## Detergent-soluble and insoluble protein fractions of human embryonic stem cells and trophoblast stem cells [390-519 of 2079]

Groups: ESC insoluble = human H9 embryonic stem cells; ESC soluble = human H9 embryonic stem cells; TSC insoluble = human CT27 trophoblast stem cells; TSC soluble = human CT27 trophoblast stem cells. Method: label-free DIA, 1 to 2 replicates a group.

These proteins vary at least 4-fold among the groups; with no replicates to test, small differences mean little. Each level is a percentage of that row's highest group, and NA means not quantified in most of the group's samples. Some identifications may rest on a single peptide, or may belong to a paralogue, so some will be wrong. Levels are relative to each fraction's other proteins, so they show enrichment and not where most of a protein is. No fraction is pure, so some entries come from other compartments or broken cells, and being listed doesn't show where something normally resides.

| Gene name | Name | ESC insoluble | ESC soluble | TSC insoluble | TSC soluble |
| --- | --- | --- | --- | --- | --- |
| GCSH | Glycine cleavage system H protein, mitochondrial | 20 | 37 | 58 | 100 |
| LEMD2 | LEM domain-containing protein 2 | 43 | 8 | 100 | 26 |
| SOD1 | Superoxide dismutase [Cu-Zn] | 20 | 100 | 18 | 68 |
| FDFT1 | Squalene synthase | 35 | 71 | 22 | 100 |
| GLRX5 | Glutaredoxin-related protein 5, mitochondrial | 9 | 32 | 16 | 100 |
| EIF5A | Eukaryotic translation initiation factor 5A-1 | 59 | 100 | 21 | 41 |
| SNTB2 | Beta-2-syntrophin | 18 | 21 | 8 | 100 |
| NDUFV2 | NADH dehydrogenase [ubiquinone] flavoprotein 2, mitochondrial | 20 | 25 | 100 | 73 |
| CHAMP1 | Chromosome alignment-maintaining phosphoprotein 1 | 100 | 9 | 40 | 13 |
| LUC7L2 | Putative RNA-binding protein Luc7-like 2 | 59 | 23 | 100 | 24 |
| ACSL1 | Long-chain-fatty-acid--CoA ligase 1 | 2 | 4 | 30 | 100 |
| HSPA2 | Heat shock-related 70 kDa protein 2 | 9 | 6 | 89 | 100 |
| NDUFB11 | NADH dehydrogenase [ubiquinone] 1 beta subcomplex subunit 11, mitochondrial | 18 | 34 | 100 | 38 |
| ITGA6 | Integrin alpha-6 | 12 | 22 | 100 | 93 |
| NHERF1 | Na(+)/H(+) exchange regulatory cofactor NHE-RF1 | 15 | 48 | 32 | 100 |
| BAIAP2 | BAR/IMD domain-containing adapter protein 2 | 7 | 7 | 100 | 54 |
| DPYSL2 | Dihydropyrimidinase-related protein 2 | 36 | 100 | 10 | 20 |
| SLC1A5 | Neutral amino acid transporter B(0) | 18 | 70 | 23 | 100 |
| RAB5C | Ras-related protein Rab-5C | 10 | 33 | 19 | 100 |
| OAT | Ornithine aminotransferase, mitochondrial | 19 | 67 | 22 | 100 |
| RAB18 | Ras-related protein Rab-18 | 8 | 47 | 18 | 100 |
| ATP5F1C | ATP synthase F(1) complex subunit gamma, mitochondrial | 22 | 86 | 27 | 100 |
| BAZ1B | Tyrosine-protein kinase BAZ1B | 100 | 16 | 76 | 24 |
| GPI | Glucose-6-phosphate isomerase | 20 | 100 | 8 | 20 |
| STX7 | Syntaxin-7 | 5 | 30 | 16 | 100 |
| CCDC86 | Coiled-coil domain-containing protein 86 | 98 | 10 | 100 | 14 |
| UHRF1 | E3 ubiquitin-protein ligase UHRF1 | 100 | 3 | 68 | 7 |
| LRPAP1 | Alpha-2-macroglobulin receptor-associated protein | 6 | 16 | 24 | 100 |
| FAM3C | Protein FAM3C | 10 | 34 | 20 | 100 |
| SCAMP2 | Secretory carrier-associated membrane protein 2 | 5 | 18 | 22 | 100 |
| ALDH18A1 | Delta-1-pyrroline-5-carboxylate synthase | 39 | 100 | 17 | 81 |
| CLTB | Clathrin light chain B | 13 | 7 | 100 | 12 |
| CDCA7L | Cell division cycle-associated 7-like protein | 100 | 2 | 15 | NA |
| MYO1C | Unconventional myosin-Ic | 18 | 5 | 100 | 23 |
| MAT2A | S-adenosylmethionine synthase isoform type-2 | 65 | 100 | 7 | 22 |
| EPCAM | Epithelial cell adhesion molecule | 3 | 28 | 6 | 100 |
| DLD | Dihydrolipoyl dehydrogenase, mitochondrial | 14 | 48 | 29 | 100 |
| DDX23 | Probable ATP-dependent RNA helicase DDX23 | 43 | 17 | 100 | 25 |
| PSAT1 | Phosphoserine aminotransferase | 22 | 100 | 4 | 13 |
| ATP5PB | ATP synthase peripheral stalk subunit b, mitochondrial | 7 | 48 | 3 | 100 |
| SON | Protein SON | 92 | 10 | 100 | 27 |
| RAB11B | Ras-related protein Rab-11B | 13 | 74 | 20 | 100 |
| NUP155 | Nuclear pore complex protein Nup155 | 61 | 18 | 100 | 30 |
| SLC44A2 | Choline transporter-like protein 2 | NA | 11 | 8 | 100 |
| PPT1 | Palmitoyl-protein thioesterase 1 | 20 | 66 | 23 | 100 |
| AURKB | Aurora kinase B | 100 | 19 | 45 | 9 |
| RHOA | Transforming protein RhoA | 7 | 7 | 11 | 100 |
| FKBP2 | Peptidyl-prolyl cis-trans isomerase FKBP2 | 19 | 42 | 49 | 100 |
| RPL32 | Large ribosomal subunit protein eL32 | 36 | 100 | 23 | 44 |
| SRSF8 | Serine/arginine-rich splicing factor 8 | 47 | 15 | 64 | 100 |
| HEATR1 | HEAT repeat-containing protein 1 | 71 | 22 | 100 | 17 |
| DPY30 | Protein dpy-30 homolog | 100 | 25 | 71 | 25 |
| PTCD3 | Small ribosomal subunit protein mS39 | 29 | 20 | 17 | 100 |
| TPT1 | Translationally-controlled tumor protein | 20 | 100 | 8 | 67 |
| APOE | Apolipoprotein E | 90 | 100 | 3 | 7 |
| RAB6A | Ras-related protein Rab-6A | 12 | 31 | 16 | 100 |
| CYC1 | Cytochrome c1, heme protein, mitochondrial | 15 | 46 | 51 | 100 |
| NDUFB1 | NADH dehydrogenase [ubiquinone] 1 beta subcomplex subunit 1 | 23 | 16 | 100 | 23 |
| SMARCA4 | SWI/SNF-related matrix-associated actin-dependent regulator of chromatin subfamily A member 4 | 100 | 20 | 89 | 12 |
| ST13 | Hsc70-interacting protein | 20 | 100 | 11 | 74 |
| GLUD1 | Glutamate dehydrogenase 1, mitochondrial | 24 | 53 | 31 | 100 |
| SSB | Lupus La protein | 48 | 100 | 23 | 62 |
| GNB1 | Guanine nucleotide-binding protein G(I)/G(S)/G(T) subunit beta-1 | 20 | 50 | 23 | 100 |
| SQSTM1 | Sequestosome-1 | 58 | 15 | 100 | 23 |
| UTP14A | U3 small nucleolar RNA-associated protein 14 homolog A | 82 | 14 | 100 | 28 |
| DDX47 | Probable ATP-dependent RNA helicase DDX47 | 66 | 18 | 100 | 40 |
| SEC22B | Vesicle-trafficking protein SEC22b | 12 | 23 | 21 | 100 |
| FKBP1A | Peptidyl-prolyl cis-trans isomerase FKBP1A | 26 | 100 | 21 | 68 |
| GPC1 | Glypican-1 | 33 | 4 | 100 | 35 |
| SLC16A1 | Monocarboxylate transporter 1 | 15 | 80 | 12 | 100 |
| RAB13 | Ras-related protein Rab-13 | 100 | 57 | 14 | 26 |
| NOC4L | Nucleolar complex protein 4 homolog | 100 | 12 | 79 | 22 |
| MAX | Protein max | 40 | 5 | 100 | 4 |
| DNAJB11 | DnaJ homolog subfamily B member 11 | 11 | 22 | 22 | 100 |
| AP2A1 | AP-2 complex subunit alpha-1 | 23 | 29 | 100 | 36 |
| HEXB | Beta-hexosaminidase subunit beta | 11 | 26 | 34 | 100 |
| EMD | Emerin | 44 | 11 | 100 | 28 |
| FSCN1 | Fascin | 56 | 100 | 11 | 26 |
| UQCRB | Cytochrome b-c1 complex subunit 7 | 22 | 48 | 81 | 100 |
| PLEKHA6 | Pleckstrin homology domain-containing family A member 6 | 10 | 3 | 100 | 17 |
| PRPF38A | Pre-mRNA-splicing factor 38A | 91 | 15 | 100 | 12 |
| PML | Protein PML | 35 | 9 | 100 | 8 |
| SDF2L1 | Stromal cell-derived factor 2-like protein 1 | 23 | 14 | 70 | 100 |
| WDR18 | WD repeat-containing protein 18 | 66 | 19 | 100 | 13 |
| LETM1 | Mitochondrial proton/calcium exchanger protein | 23 | 28 | 26 | 100 |
| S100A11 | Protein S100-A11 | 3 | 24 | 12 | 100 |
| RAB1B | Ras-related protein Rab-1B | 18 | 13 | 31 | 100 |
| MYO1B | Unconventional myosin-Ib | 20 | 9 | 100 | 27 |
| RRP1 | Ribosomal RNA processing protein 1 homolog A | 77 | 9 | 100 | 12 |
| DNAJA3 | DnaJ homolog subfamily A member 3, mitochondrial | 27 | 13 | 100 | 33 |
| ATP2A2 | Sarcoplasmic/endoplasmic reticulum calcium ATPase 2 | 28 | 40 | 18 | 100 |
| MYOF | Myoferlin | NA | NA | 22 | 100 |
| WDR74 | WD repeat-containing protein 74 | 79 | 6 | 100 | 6 |
| RPF2 | Ribosome production factor 2 homolog | 100 | 20 | 92 | 8 |
| UQCRFS1 | Cytochrome b-c1 complex subunit Rieske, mitochondrial | 13 | 36 | 78 | 100 |
| ARID3A | AT-rich interactive domain-containing protein 3A | 39 | 9 | 100 | 75 |
| IDH3A | Isocitrate dehydrogenase [NAD] subunit alpha, mitochondrial | 20 | 26 | 31 | 100 |
| CAP1 | Adenylyl cyclase-associated protein 1 | 12 | 75 | 18 | 100 |
| CRYBG1 | Beta/gamma crystallin domain-containing protein 1 | 15 | 2 | 100 | 10 |
| DUT | Deoxyuridine 5'-triphosphate nucleotidohydrolase, mitochondrial | 42 | 100 | 18 | 41 |
| NDUFAB1 | Acyl carrier protein, mitochondrial | NA | 37 | 15 | 100 |
| RAD21 | Double-strand-break repair protein rad21 homolog | 93 | 10 | 100 | 13 |
| ARF1 | ADP-ribosylation factor 1 | 2 | 36 | NA | 100 |
| MCM3 | DNA replication licensing factor MCM3 | 41 | 100 | 10 | 25 |
| ATP5MF | ATP synthase F(0) complex subunit f, mitochondrial | 13 | 39 | 12 | 100 |
| NES | Nestin | 100 | 46 | 11 | 7 |
| PDCD11 | Protein RRP5 homolog | 96 | 23 | 100 | 18 |
| MTHFD1 | C-1-tetrahydrofolate synthase, cytoplasmic | 73 | 100 | 17 | 42 |
| NDUFA2 | NADH dehydrogenase [ubiquinone] 1 alpha subcomplex subunit 2 | 27 | 21 | 100 | 37 |
| SLC25A4 | ADP/ATP translocase 1 | 23 | 85 | 39 | 100 |
| NDUFB8 | NADH dehydrogenase [ubiquinone] 1 beta subcomplex subunit 8, mitochondrial | 29 | 21 | 100 | 30 |
| MGST3 | Glutathione S-transferase 3, mitochondrial | 13 | 12 | 100 | 19 |
| VRTN | Vertnin | 100 | 15 | NA | NA |
| LLPH | Protein LLP homolog | 70 | 18 | 100 | 19 |
| DAD1 | Dolichyl-diphosphooligosaccharide--protein glycosyltransferase subunit DAD1 | 11 | 91 | 18 | 100 |
| MTREX | Exosome RNA helicase MTR4 | 71 | 24 | 100 | 36 |
| PES1 | Pescadillo homolog | 90 | 14 | 100 | 14 |
| HSD3B1 | 3 beta-hydroxysteroid dehydrogenase/Delta 5-->4-isomerase type 1 | NA | NA | 21 | 100 |
| COX17 | Cytochrome c oxidase copper chaperone | 10 | 24 | 26 | 100 |
| TMX1 | Thioredoxin-related transmembrane protein 1 | 18 | 61 | 11 | 100 |
| MPRIP | Myosin phosphatase Rho-interacting protein | 33 | <1 | 100 | 11 |
| AKR1A1 | Aldo-keto reductase family 1 member A1 | 62 | 100 | 21 | 41 |
| ARL6IP1 | ADP-ribosylation factor-like protein 6-interacting protein 1 | 6 | 60 | NA | 100 |
| RAB14 | Ras-related protein Rab-14 | 10 | 36 | 30 | 100 |
| UTP3 | Something about silencing protein 10 | 100 | 22 | 98 | 13 |
| TMEM205 | Transmembrane protein 205 | 6 | 41 | 13 | 100 |
| MANF | Mesencephalic astrocyte-derived neurotrophic factor | 18 | 33 | 49 | 100 |
| ACSL3 | Fatty acid CoA ligase Acsl3 | 10 | 30 | 13 | 100 |
| SPATS2L | SPATS2-like protein | 100 | 39 | 43 | 5 |
| INF2 | Inverted formin-2 | 4 | 4 | 100 | 58 |